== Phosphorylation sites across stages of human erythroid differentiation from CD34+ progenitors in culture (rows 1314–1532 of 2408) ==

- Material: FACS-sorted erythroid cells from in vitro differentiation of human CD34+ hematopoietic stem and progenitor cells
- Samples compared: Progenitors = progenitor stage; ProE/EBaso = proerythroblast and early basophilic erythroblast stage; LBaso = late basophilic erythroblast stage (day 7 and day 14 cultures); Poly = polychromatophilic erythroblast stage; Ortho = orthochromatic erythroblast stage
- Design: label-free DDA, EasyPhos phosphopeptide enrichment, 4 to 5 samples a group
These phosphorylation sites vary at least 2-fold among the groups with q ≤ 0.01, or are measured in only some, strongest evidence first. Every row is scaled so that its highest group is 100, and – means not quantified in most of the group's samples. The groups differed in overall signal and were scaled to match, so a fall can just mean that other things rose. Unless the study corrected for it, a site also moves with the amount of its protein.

WDR44 S50 [Q5JSH3]: Progenitors = 41, ProE/EBaso = 34, LBaso = 40, Poly = 53, Ortho = 100; MAP7D1 S113 [Q3KQU3]: Progenitors = 100, ProE/EBaso = 69, LBaso = 46, Poly = 37, Ortho = 19; NIBAN2 S696 [Q96TA1]: Progenitors = 100, ProE/EBaso = 89, LBaso = 80, Poly = 50, Ortho = 18; DDX51 S83 [Q8N8A6]: Progenitors = 100, ProE/EBaso = 93, LBaso = 72, Poly = 55, Ortho = 23; XPC S884 [Q01831]: Progenitors = 19, ProE/EBaso = 41, LBaso = 42, Poly = –, Ortho = 100; NMD3 S468 [Q96D46]: Progenitors = 88, ProE/EBaso = 100, LBaso = 74, Poly = 54, Ortho = 24; JAZF1 T109 [Q86VZ6]: Progenitors = 19, ProE/EBaso = 38, LBaso = 55, Poly = 72, Ortho = 100; CENPU S108 [Q71F23]: Progenitors = 27, ProE/EBaso = 42, LBaso = 60, Poly = 78, Ortho = 100; ATOSB S337 [Q7L5A3]: Progenitors = –, ProE/EBaso = –, LBaso = –, Poly = 17, Ortho = 100; TMPO S168 [P42166]: Progenitors = 28, ProE/EBaso = 26, LBaso = 53, Poly = 87, Ortho = 100; ABI1 S183 [Q8IZP0]: Progenitors = 100, ProE/EBaso = 73, LBaso = 33, Poly = 25, Ortho = 21; STRN3 S257 [Q13033]: Progenitors = 19, ProE/EBaso = 45, LBaso = 58, Poly = 82, Ortho = 100; RBBP6 S1699 [Q7Z6E9]: Progenitors = 100, ProE/EBaso = 75, LBaso = –, Poly = 26, Ortho = 31; PDCD11 S1360 [Q14690]: Progenitors = 100, ProE/EBaso = 85, LBaso = 69, Poly = 22, Ortho = –.
TCOF1 S906 [Q13428]: Progenitors = 98, ProE/EBaso = 100, LBaso = 95, Poly = 67, Ortho = 34; SH3BP1 S544 [Q9Y3L3]: Progenitors = 100, ProE/EBaso = 23, LBaso = 21, Poly = –, Ortho = –; EML3 S156 [Q32P44]: Progenitors = 100, ProE/EBaso = 39, LBaso = 50, Poly = 38, Ortho = 25; NKAP S157 [Q8N5F7]: Progenitors = 54, ProE/EBaso = 100, LBaso = 81, Poly = 51, Ortho = 22; EYA3 S262 [Q99504]: Progenitors = 100, ProE/EBaso = 52, LBaso = –, Poly = 25, Ortho = –; RGCC S65 [Q9H4X1]: Progenitors = –, ProE/EBaso = 17, LBaso = 40, Poly = 42, Ortho = 100; CARHSP1 S30 [Q9Y2V2]: Progenitors = 36, ProE/EBaso = 35, LBaso = 41, Poly = 65, Ortho = 100; RILP S354 [Q96NA2]: Progenitors = 26, ProE/EBaso = 50, LBaso = 33, Poly = 65, Ortho = 100; NFKB1 S903 [P19838]: Progenitors = 84, ProE/EBaso = 100, LBaso = 84, Poly = 56, Ortho = 30; CARHSP1 S32 [Q9Y2V2]: Progenitors = 36, ProE/EBaso = 35, LBaso = 41, Poly = 65, Ortho = 100; CHAF1B T433 [Q13112]: Progenitors = 82, ProE/EBaso = 100, LBaso = 98, Poly = 77, Ortho = 28; RIF1 S1542 [Q5UIP0]: Progenitors = 95, ProE/EBaso = 89, LBaso = 85, Poly = 100, Ortho = 22; MKI67 S3042 [P46013]: Progenitors = 26, ProE/EBaso = 25, LBaso = 30, Poly = 51, Ortho = 100; FCHO2 S391 [Q0JRZ9]: Progenitors = 34, ProE/EBaso = 25, LBaso = 48, Poly = 55, Ortho = 100.
RBMX/RBMXL1/RBMXL2/… S58 [P38159]: Progenitors = 28, ProE/EBaso = 32, LBaso = 52, Poly = 56, Ortho = 100; RAP1GAP T522 [P47736]: Progenitors = –, ProE/EBaso = –, LBaso = –, Poly = 19, Ortho = 100; AEBP2 S18 [Q6ZN18]: Progenitors = 100, ProE/EBaso = 99, LBaso = 61, Poly = 38, Ortho = 18; EHBP1L1 S170 [Q8N3D4]: Progenitors = 24, ProE/EBaso = 34, LBaso = 64, Poly = 85, Ortho = 100; MTCL2 S1541 [O94964]: Progenitors = 100, ProE/EBaso = 63, LBaso = 46, Poly = 29, Ortho = 31; EIF2S2 S67 [P20042]: Progenitors = 25, ProE/EBaso = 28, LBaso = 35, Poly = 64, Ortho = 100; CKAP5 S816 [Q14008]: Progenitors = 36, ProE/EBaso = 62, LBaso = 80, Poly = 100, Ortho = 98; BCL9L T957 [Q86UU0]: Progenitors = 100, ProE/EBaso = 21, LBaso = –, Poly = –, Ortho = –; PRR12 S651 [Q9ULL5]: Progenitors = 100, ProE/EBaso = 67, LBaso = 59, Poly = 32, Ortho = 32; GRIPAP1 S688 [Q4V328]: Progenitors = 36, ProE/EBaso = 25, LBaso = 29, Poly = 42, Ortho = 100; CCDC14 S798 [Q49A88]: Progenitors = 66, ProE/EBaso = 100, LBaso = 91, Poly = 80, Ortho = 25; MTDH S111 [Q86UE4]: Progenitors = 55, ProE/EBaso = 62, LBaso = 98, Poly = 100, Ortho = 24; ESPL1 S1508 [Q14674]: Progenitors = 61, ProE/EBaso = 82, LBaso = 89, Poly = 100, Ortho = 28; MPHOSPH9 S267 [Q99550]: Progenitors = 21, ProE/EBaso = 28, LBaso = 43, Poly = 53, Ortho = 100.
HDGFL2 S200 [Q7Z4V5]: Progenitors = 57, ProE/EBaso = 39, LBaso = 33, Poly = 31, Ortho = 100; KSR1 S569 [Q8IVT5]: Progenitors = 100, ProE/EBaso = 46, LBaso = 33, Poly = 29, Ortho = 45; ISCU S14 and/or S20 [Q9H1K1]: Progenitors = 34, ProE/EBaso = 33, LBaso = 27, Poly = 52, Ortho = 100; POLA2 T127 and/or T130 [Q14181]: Progenitors = 34, ProE/EBaso = 68, LBaso = 94, Poly = 100, Ortho = 18; TRIP12 S987 [Q14669]: Progenitors = 34, ProE/EBaso = 28, LBaso = 47, Poly = 54, Ortho = 100; HP1BP3 S156 [Q5SSJ5]: Progenitors = 23, ProE/EBaso = 26, LBaso = 48, Poly = 66, Ortho = 100; TNRC18 S991 and/or S995 [O15417]: Progenitors = 100, ProE/EBaso = 66, LBaso = 44, Poly = 30, Ortho = 24; ANK1 S759 [P16157]: Progenitors = –, ProE/EBaso = –, LBaso = –, Poly = 29, Ortho = 100; MORC2 T733 [Q9Y6X9]: Progenitors = 63, ProE/EBaso = 95, LBaso = 100, Poly = 78, Ortho = 26; S1PR4 S377 [O95977]: Progenitors = 87, ProE/EBaso = 100, LBaso = 46, Poly = 31, Ortho = 23; KIT S965 [P10721]: Progenitors = 92, ProE/EBaso = 100, LBaso = 35, Poly = 14, Ortho = –; ATF7IP S474 [Q6VMQ6]: Progenitors = 88, ProE/EBaso = 99, LBaso = 100, Poly = 80, Ortho = 18; PMF1-BGLAP S127 [A0A087WT04]: Progenitors = 34, ProE/EBaso = 58, LBaso = 70, Poly = 100, Ortho = –; SPN S351 [P16150]: Progenitors = 100, ProE/EBaso = 67, LBaso = 71, Poly = 66, Ortho = 20.
HYLS1 S297 [Q96M11]: Progenitors = –, ProE/EBaso = 33, LBaso = 40, Poly = 94, Ortho = 100; ZNF639 S60 [Q9UID6]: Progenitors = 100, ProE/EBaso = 84, LBaso = 60, Poly = 50, Ortho = 36; CDC20 T70 [Q12834]: Progenitors = 39, ProE/EBaso = 76, LBaso = 100, Poly = 88, Ortho = –; SNTB2 S110 [Q13425]: Progenitors = 100, ProE/EBaso = 86, LBaso = 81, Poly = 40, Ortho = 27; UBE4B S23 [O95155]: Progenitors = 29, ProE/EBaso = 33, LBaso = 32, Poly = 31, Ortho = 100; E2F8 S413 [A0AVK6]: Progenitors = 25, ProE/EBaso = 26, LBaso = 44, Poly = 100, Ortho = 35; TNS1 S1045 [Q9HBL0]: Progenitors = –, ProE/EBaso = –, LBaso = 16, Poly = 51, Ortho = 100; KIF26A S1687 [Q9ULI4]: Progenitors = –, ProE/EBaso = 26, LBaso = 63, Poly = 100, Ortho = 66; NUP35 S73 [Q8NFH5]: Progenitors = 100, ProE/EBaso = 83, LBaso = 65, Poly = 42, Ortho = 32; RASAL3 S819 [Q86YV0]: Progenitors = 100, ProE/EBaso = 15, LBaso = –, Poly = –, Ortho = –; IFNAR1 S495 [P17181]: Progenitors = 71, ProE/EBaso = 100, LBaso = 76, Poly = 39, Ortho = 27; RAD18 S471 [Q9NS91]: Progenitors = 84, ProE/EBaso = 98, LBaso = 100, Poly = 83, Ortho = 42; CENPU S139 [Q71F23]: Progenitors = 26, ProE/EBaso = 36, LBaso = 51, Poly = 76, Ortho = 100; CIAPIN1 S183 [Q6FI81]: Progenitors = 100, ProE/EBaso = 75, LBaso = 67, Poly = 59, Ortho = 21.
BRCA1 S1189 [P38398]: Progenitors = 79, ProE/EBaso = 100, LBaso = 99, Poly = 25, Ortho = 20; AIDA S144 [Q96BJ3]: Progenitors = 20, ProE/EBaso = 35, LBaso = 43, Poly = 49, Ortho = 100; IQSEC1 S89 [Q6DN90]: Progenitors = –, ProE/EBaso = 28, LBaso = 57, Poly = 84, Ortho = 100; RAD9A S387 [Q99638]: Progenitors = 33, ProE/EBaso = 36, LBaso = 51, Poly = 61, Ortho = 100; RERE S600 [Q9P2R6]: Progenitors = 100, ProE/EBaso = 55, LBaso = 37, Poly = 26, Ortho = –; SRGAP2 S916 [O75044]: Progenitors = 25, ProE/EBaso = –, LBaso = 56, Poly = 99, Ortho = 100; DDX20 S678 [Q9UHI6]: Progenitors = 100, ProE/EBaso = 83, LBaso = 63, Poly = 54, Ortho = 28; ATP2B1 S1182 [P20020]: Progenitors = 37, ProE/EBaso = 37, LBaso = 44, Poly = 72, Ortho = 100; MKI67 S2828 [P46013]: Progenitors = 33, ProE/EBaso = 43, LBaso = 64, Poly = 97, Ortho = 100; SLC12A6 S1064 [Q9UHW9]: Progenitors = 100, ProE/EBaso = 69, LBaso = 25, Poly = 23, Ortho = 38; NUMA1 S1800 [Q14980]: Progenitors = 30, ProE/EBaso = 39, LBaso = 60, Poly = 100, Ortho = –; SPAG9 T217 [O60271]: Progenitors = 44, ProE/EBaso = 26, LBaso = 33, Poly = 45, Ortho = 100; ANK1 T1688 [P16157]: Progenitors = 20, ProE/EBaso = 44, LBaso = –, Poly = 100, Ortho = 46; MKI67 T328 [P46013]: Progenitors = –, ProE/EBaso = 22, LBaso = 47, Poly = 100, Ortho = 44.
DYNC1LI1 S405 [Q9Y6G9]: Progenitors = 22, ProE/EBaso = 34, LBaso = 100, Poly = 86, Ortho = 89; PLCB3 S537 [Q01970]: Progenitors = 100, ProE/EBaso = 48, LBaso = 36, Poly = 37, Ortho = 68; TOPBP1 S888 [Q92547]: Progenitors = 32, ProE/EBaso = 42, LBaso = 61, Poly = 100, Ortho = 73; LMNA S17 [P02545]: Progenitors = –, ProE/EBaso = 27, LBaso = 26, Poly = 77, Ortho = 100; IRS2 S1100 [Q9Y4H2]: Progenitors = 32, ProE/EBaso = 39, LBaso = 48, Poly = 42, Ortho = 100; KMT5A S100 [Q9NQR1]: Progenitors = –, ProE/EBaso = 36, LBaso = 100, Poly = 99, Ortho = –; XRCC1 S226 [P18887]: Progenitors = 33, ProE/EBaso = 48, LBaso = 87, Poly = 100, Ortho = 19; SLC4A1 S349 [P02730]: Progenitors = –, ProE/EBaso = 7, LBaso = –, Poly = 100, Ortho = 60; ANK1 S1607 [P16157]: Progenitors = –, ProE/EBaso = –, LBaso = 25, Poly = –, Ortho = 100; ILF3 S812 [Q12906]: Progenitors = 66, ProE/EBaso = 100, LBaso = 99, Poly = 66, Ortho = 30; ATAD2 S1255 [Q6PL18]: Progenitors = 19, ProE/EBaso = 20, LBaso = 36, Poly = 100, Ortho = –; SH3BP2 S416 [P78314]: Progenitors = 100, ProE/EBaso = 56, LBaso = 35, Poly = 38, Ortho = 45; MKI67 T1801 [P46013]: Progenitors = –, ProE/EBaso = 43, LBaso = 74, Poly = 100, Ortho = 33; ZNF318 S527 [Q5VUA4]: Progenitors = 79, ProE/EBaso = 100, LBaso = 79, Poly = 57, Ortho = 36.
NFIA S335 [Q12857]: Progenitors = 19, ProE/EBaso = 64, LBaso = 59, Poly = 96, Ortho = 100; NAPA S195 [P54920]: Progenitors = 21, ProE/EBaso = 35, LBaso = 30, Poly = 62, Ortho = 100; CBFA2T3 S65 [O75081]: Progenitors = 100, ProE/EBaso = 57, LBaso = –, Poly = 25, Ortho = –; MCRIP2 S82 [Q9BUT9]: Progenitors = 100, ProE/EBaso = 17, LBaso = 20, Poly = 9, Ortho = –; CD2AP S458 [Q9Y5K6]: Progenitors = 44, ProE/EBaso = 21, LBaso = 30, Poly = 36, Ortho = 100; STOML2 T327 [Q9UJZ1]: Progenitors = 37, ProE/EBaso = 37, LBaso = 41, Poly = 57, Ortho = 100; CNOT2 T93 [Q9NZN8]: Progenitors = 27, ProE/EBaso = 42, LBaso = 55, Poly = 51, Ortho = 100; ITSN2 Y968 [Q9NZM3]: Progenitors = 100, ProE/EBaso = 36, LBaso = 25, Poly = 24, Ortho = 37; CCDC15 S14 [Q0P6D6]: Progenitors = –, ProE/EBaso = –, LBaso = –, Poly = 29, Ortho = 100; DENND4A S1587 [Q7Z401]: Progenitors = 39, ProE/EBaso = 29, LBaso = –, Poly = 42, Ortho = 100; DNAJA4 S77 [Q8WW22]: Progenitors = –, ProE/EBaso = 31, LBaso = 40, Poly = 56, Ortho = 100; FAM171A1 S360 [Q5VUB5]: Progenitors = 100, ProE/EBaso = 56, LBaso = 27, Poly = 25, Ortho = –; NCF4 S161 [Q15080]: Progenitors = 100, ProE/EBaso = 18, LBaso = –, Poly = –, Ortho = –; PPIP5K1 S1152 [Q6PFW1]: Progenitors = 45, ProE/EBaso = 29, LBaso = 36, Poly = 46, Ortho = 100.
JARID2 S78 [Q92833]: Progenitors = 100, ProE/EBaso = 94, LBaso = 61, Poly = 43, Ortho = 29; CHAF1B S429 [Q13112]: Progenitors = 86, ProE/EBaso = 100, LBaso = 98, Poly = 85, Ortho = 35; HAUS6 S715 [Q7Z4H7]: Progenitors = 34, ProE/EBaso = 57, LBaso = 74, Poly = 92, Ortho = 100; BARD1 S330 [Q99728]: Progenitors = 44, ProE/EBaso = 72, LBaso = 80, Poly = 100, Ortho = 32; CNOT2 S126 [Q9NZN8]: Progenitors = 46, ProE/EBaso = 61, LBaso = 87, Poly = 100, Ortho = 20; ATF2 S328 [P15336]: Progenitors = 100, ProE/EBaso = 47, LBaso = 34, Poly = 33, Ortho = 30; TLE3 S203 [Q04726]: Progenitors = 100, ProE/EBaso = 78, LBaso = 76, Poly = 69, Ortho = 38; ZNF507 S388 [Q8TCN5]: Progenitors = 66, ProE/EBaso = 100, LBaso = 91, Poly = 69, Ortho = 22; PSMD1 T311 and/or S315 [Q99460]: Progenitors = 33, ProE/EBaso = 30, LBaso = 40, Poly = 49, Ortho = 100; RESF1 S1358 [Q9HCM1]: Progenitors = 68, ProE/EBaso = 100, LBaso = 77, Poly = 90, Ortho = 28; TUBA1C S54 [Q9BQE3]: Progenitors = 100, ProE/EBaso = –, LBaso = –, Poly = 15, Ortho = 46; INCENP T213 [Q9NQS7]: Progenitors = 21, ProE/EBaso = 32, LBaso = 51, Poly = 100, Ortho = 25; TUBA1C T51 [Q9BQE3]: Progenitors = –, ProE/EBaso = –, LBaso = –, Poly = 19, Ortho = 100; TNS1 S1051 [Q9HBL0]: Progenitors = –, ProE/EBaso = –, LBaso = 13, Poly = 40, Ortho = 100.
TUBB/TUBB2B/TUBB2A S75 [P07437]: Progenitors = –, ProE/EBaso = 23, LBaso = –, Poly = 52, Ortho = 100; TALDO1 S237 [P37837]: Progenitors = 48, ProE/EBaso = 33, LBaso = 49, Poly = 49, Ortho = 100; TJP2 S415 [Q9UDY2]: Progenitors = 33, ProE/EBaso = 60, LBaso = 82, Poly = 98, Ortho = 100; RCC1 S11 [P18754]: Progenitors = 39, ProE/EBaso = 37, LBaso = 37, Poly = 42, Ortho = 100; EEF1AKMT2 S21 [Q5JPI9]: Progenitors = 34, ProE/EBaso = 30, LBaso = 52, Poly = 60, Ortho = 100; NFIA S287 [Q12857]: Progenitors = 29, ProE/EBaso = 55, LBaso = 62, Poly = 75, Ortho = 100; RREB1 S1320 [Q92766]: Progenitors = 100, ProE/EBaso = 92, LBaso = 82, Poly = 60, Ortho = 28; SLC12A6 S96 [Q9UHW9]: Progenitors = 100, ProE/EBaso = 67, LBaso = 32, Poly = 30, Ortho = 24; PPIP5K2 S1016 [O43314]: Progenitors = 23, ProE/EBaso = 26, LBaso = 34, Poly = 76, Ortho = 100; REPS1 S118 [Q96D71]: Progenitors = 100, ProE/EBaso = 45, LBaso = –, Poly = 23, Ortho = –; TPX2 S486 [Q9ULW0]: Progenitors = 38, ProE/EBaso = 57, LBaso = 88, Poly = 100, Ortho = 33; ESCO2 S312 [Q56NI9]: Progenitors = 45, ProE/EBaso = 37, LBaso = 69, Poly = 100, Ortho = 50; HEMGN S181 [Q9BXL5]: Progenitors = –, ProE/EBaso = 22, LBaso = 42, Poly = 100, Ortho = 72; SELPLG S389 [Q14242]: Progenitors = 100, ProE/EBaso = 76, LBaso = 52, Poly = 25, Ortho = 36.
CDCA8 S219 [Q53HL2]: Progenitors = 36, ProE/EBaso = 43, LBaso = 77, Poly = 100, Ortho = 63; BAIAP2 S325 [Q9UQB8]: Progenitors = 100, ProE/EBaso = 51, LBaso = 31, Poly = –, Ortho = –; UBR4 S181 [Q5T4S7]: Progenitors = 22, ProE/EBaso = 24, LBaso = 39, Poly = 44, Ortho = 100; IRF2BP2 S457 [Q7Z5L9]: Progenitors = 100, ProE/EBaso = 99, LBaso = 72, Poly = 45, Ortho = 34; WDR75 S796 [Q8IWA0]: Progenitors = 91, ProE/EBaso = 100, LBaso = 71, Poly = 49, Ortho = 25; MCM6 S762 [Q14566]: Progenitors = 27, ProE/EBaso = 25, LBaso = 28, Poly = 21, Ortho = 100; BRCA1 S1164 [P38398]: Progenitors = 61, ProE/EBaso = 73, LBaso = 100, Poly = 97, Ortho = 29; IRF2BP2 S455 [Q7Z5L9]: Progenitors = 85, ProE/EBaso = 100, LBaso = 70, Poly = 51, Ortho = 36; PTPN12 S435 [Q05209]: Progenitors = 100, ProE/EBaso = 39, LBaso = 42, Poly = 40, Ortho = 44; FHDC1 S736 [Q9C0D6]: Progenitors = –, ProE/EBaso = –, LBaso = –, Poly = 21, Ortho = 100; ZZEF1 S1518 [O43149]: Progenitors = 48, ProE/EBaso = 33, LBaso = 24, Poly = 32, Ortho = 100; CLASP2 S955 [O75122]: Progenitors = 100, ProE/EBaso = 76, LBaso = 52, Poly = 20, Ortho = 30; AKT1S1 T246 [Q96B36]: Progenitors = 67, ProE/EBaso = 100, LBaso = 27, Poly = 26, Ortho = 85; MYO18A S98 [A0A0D9SFK2]: Progenitors = 20, ProE/EBaso = 47, LBaso = 59, Poly = 100, Ortho = 70.
ARHGEF6 S640 [Q15052]: Progenitors = 100, ProE/EBaso = 25, LBaso = –, Poly = –, Ortho = –; KIF13A S1384 [Q9H1H9]: Progenitors = 100, ProE/EBaso = 82, LBaso = 58, Poly = 43, Ortho = 26; NUP50 S221 [Q9UKX7]: Progenitors = 37, ProE/EBaso = 31, LBaso = 40, Poly = 48, Ortho = 100; MARK3 S601 [P27448]: Progenitors = 24, ProE/EBaso = 28, LBaso = 42, Poly = 57, Ortho = 100; TEX2 S790 [Q8IWB9]: Progenitors = 83, ProE/EBaso = 97, LBaso = 96, Poly = 100, Ortho = 33; DMXL1 S436 [Q9Y485]: Progenitors = 34, ProE/EBaso = 37, LBaso = 48, Poly = 56, Ortho = 100; IFFO1 S313 and/or T317 [Q0D2I5]: Progenitors = 25, ProE/EBaso = 47, LBaso = 71, Poly = 100, Ortho = –; MAP4 S99 [P27816]: Progenitors = 100, ProE/EBaso = 61, LBaso = 47, Poly = –, Ortho = 20; H1-3 T147 [P16402]: Progenitors = 26, ProE/EBaso = 31, LBaso = –, Poly = 100, Ortho = –; APOL1 S314 [O14791]: Progenitors = 20, ProE/EBaso = 20, LBaso = –, Poly = 44, Ortho = 100; INPP5F S1103 [Q9Y2H2]: Progenitors = 36, ProE/EBaso = 35, LBaso = 44, Poly = 67, Ortho = 100; FRYL T482 [O94915]: Progenitors = 30, ProE/EBaso = 53, LBaso = 66, Poly = 91, Ortho = 100; BCL9 S278 [O00512]: Progenitors = 100, ProE/EBaso = 43, LBaso = 33, Poly = –, Ortho = –; SPTB S1301 [P11277]: Progenitors = –, ProE/EBaso = –, LBaso = 27, Poly = 41, Ortho = 100.
EIF4B S219 [P23588]: Progenitors = 88, ProE/EBaso = 100, LBaso = 94, Poly = 70, Ortho = 30; MYO18A S83 [A0A0D9SFK2]: Progenitors = –, ProE/EBaso = 21, LBaso = 35, Poly = 46, Ortho = 100; NAF1 S315 [Q96HR8]: Progenitors = 100, ProE/EBaso = 97, LBaso = 72, Poly = 51, Ortho = 29; DNM1L S616 [O00429]: Progenitors = 43, ProE/EBaso = 79, LBaso = 100, Poly = 83, Ortho = 35; SMC1A S966 [Q14683]: Progenitors = 27, ProE/EBaso = 25, LBaso = 24, Poly = 33, Ortho = 100; PCM1 S1188 [Q15154]: Progenitors = 62, ProE/EBaso = 100, LBaso = 64, Poly = 77, Ortho = 21; PLEC S1435 [Q15149]: Progenitors = 100, ProE/EBaso = 59, LBaso = 57, Poly = 25, Ortho = –; BET1L S9 [Q9NYM9]: Progenitors = 100, ProE/EBaso = 78, LBaso = 60, Poly = 38, Ortho = 28; MKI67 T1963 [P46013]: Progenitors = 34, ProE/EBaso = 59, LBaso = 88, Poly = 100, Ortho = 31; MARK3 S543 [P27448]: Progenitors = 29, ProE/EBaso = 51, LBaso = 39, Poly = 46, Ortho = 100; PCYT1B S362 [Q9Y5K3]: Progenitors = 100, ProE/EBaso = 76, LBaso = 56, Poly = 35, Ortho = 38; SCFD1 S303 [Q8WVM8]: Progenitors = 40, ProE/EBaso = 37, LBaso = 37, Poly = 39, Ortho = 100; CNOT2 S242 [Q9NZN8]: Progenitors = –, ProE/EBaso = –, LBaso = –, Poly = 21, Ortho = 100; PCNT S2355 [O95613]: Progenitors = 34, ProE/EBaso = 28, LBaso = 35, Poly = 62, Ortho = 100.
ENSA S67 [O43768]: Progenitors = 87, ProE/EBaso = 100, LBaso = 62, Poly = 33, Ortho = 28; FAM133B S191 and/or S192 [Q5BKY9]: Progenitors = –, ProE/EBaso = 20, LBaso = –, Poly = –, Ortho = 100; TNRC18 S999 [O15417]: Progenitors = 100, ProE/EBaso = 62, LBaso = 42, Poly = 39, Ortho = 35; KIF22 S412 [Q14807]: Progenitors = 39, ProE/EBaso = 40, LBaso = 80, Poly = 100, Ortho = 21; GTSE1 S594 [Q9NYZ3]: Progenitors = 28, ProE/EBaso = 39, LBaso = 79, Poly = 100, Ortho = 26; ARFGEF2 S218 [Q9Y6D5]: Progenitors = 32, ProE/EBaso = 38, LBaso = 43, Poly = 61, Ortho = 100; ANKRD27 S634 [Q96NW4]: Progenitors = 100, ProE/EBaso = 78, LBaso = 62, Poly = 32, Ortho = 30; BRCA1 S1336 [P38398]: Progenitors = 100, ProE/EBaso = 96, LBaso = 94, Poly = 91, Ortho = 23; PEX19 S147 [P40855]: Progenitors = 45, ProE/EBaso = 69, LBaso = 87, Poly = 100, Ortho = 32; REPS1 S482 [Q96D71]: Progenitors = 100, ProE/EBaso = 28, LBaso = 24, Poly = 27, Ortho = 67; YPEL5 S118 [P62699]: Progenitors = 38, ProE/EBaso = 47, LBaso = 56, Poly = 60, Ortho = 100; MLH1 S477 [P40692]: Progenitors = 96, ProE/EBaso = 100, LBaso = 73, Poly = 33, Ortho = 23; TRMT10A S318 [Q8TBZ6]: Progenitors = 100, ProE/EBaso = 76, LBaso = 84, Poly = 77, Ortho = 36; PABIR2 S50 [Q7Z309]: Progenitors = 30, ProE/EBaso = 47, LBaso = 71, Poly = 95, Ortho = 100.
SNAP23 S23 [O00161]: Progenitors = 33, ProE/EBaso = 94, LBaso = 95, Poly = 100, Ortho = 83; TCF4 S92 [P15884]: Progenitors = 100, ProE/EBaso = 90, LBaso = 49, Poly = 30, Ortho = –; SCAMP2 S320 [O15127]: Progenitors = 100, ProE/EBaso = 46, LBaso = –, Poly = 21, Ortho = 35; PROSER2 T146 [Q86WR7]: Progenitors = 100, ProE/EBaso = 75, LBaso = 42, Poly = 22, Ortho = –; KDM5C S1359 [P41229]: Progenitors = 94, ProE/EBaso = 100, LBaso = 94, Poly = 55, Ortho = 32; FYCO1 S1343 [Q9BQS8]: Progenitors = 36, ProE/EBaso = 85, LBaso = 72, Poly = 62, Ortho = 100; PPP4R2 S159 [Q9NY27]: Progenitors = 100, ProE/EBaso = 76, LBaso = 75, Poly = 48, Ortho = 32; ZNF385A S160 [Q96PM9]: Progenitors = 100, ProE/EBaso = 38, LBaso = 35, Poly = –, Ortho = –; NAP1L4 S7 [Q99733]: Progenitors = 35, ProE/EBaso = 51, LBaso = 67, Poly = 100, Ortho = 91; TSC22D4 S49 [Q9Y3Q8]: Progenitors = 32, ProE/EBaso = 66, LBaso = 97, Poly = 81, Ortho = 100; BAZ1A T731 [Q9NRL2]: Progenitors = 100, ProE/EBaso = 95, LBaso = 95, Poly = 83, Ortho = 32; SUV39H2 S381 [Q9H5I1]: Progenitors = 100, ProE/EBaso = 91, LBaso = 92, Poly = 65, Ortho = 38; MPP1 T407 [Q00013]: Progenitors = 23, ProE/EBaso = –, LBaso = 37, Poly = 27, Ortho = 100; NCAPH T49 [Q15003]: Progenitors = 21, ProE/EBaso = 34, LBaso = 62, Poly = 58, Ortho = 100.
CUX1 S1163 [P39880-6]: Progenitors = 57, ProE/EBaso = 29, LBaso = 50, Poly = 78, Ortho = 100; CCM2 S384 [Q9BSQ5]: Progenitors = 100, ProE/EBaso = 25, LBaso = 40, Poly = 47, Ortho = –; STAT5A S780 [P42229]: Progenitors = 100, ProE/EBaso = 76, LBaso = 54, Poly = 42, Ortho = 26; CDC42EP4 S105 [Q9H3Q1]: Progenitors = –, ProE/EBaso = 35, LBaso = 24, Poly = 75, Ortho = 100; POC5 S78 [Q8NA72]: Progenitors = 29, ProE/EBaso = 38, LBaso = 77, Poly = 100, Ortho = 55; EP400 S1732 [Q96L91]: Progenitors = 31, ProE/EBaso = 37, LBaso = 41, Poly = 62, Ortho = 100; ZNF768 S139 [Q9H5H4]: Progenitors = 100, ProE/EBaso = 85, LBaso = 57, Poly = 26, Ortho = 29; NUMA1 S1969 [Q14980]: Progenitors = 29, ProE/EBaso = 30, LBaso = 34, Poly = 68, Ortho = 100; STAG2 S1061 [Q8N3U4]: Progenitors = 36, ProE/EBaso = 38, LBaso = 57, Poly = 90, Ortho = 100.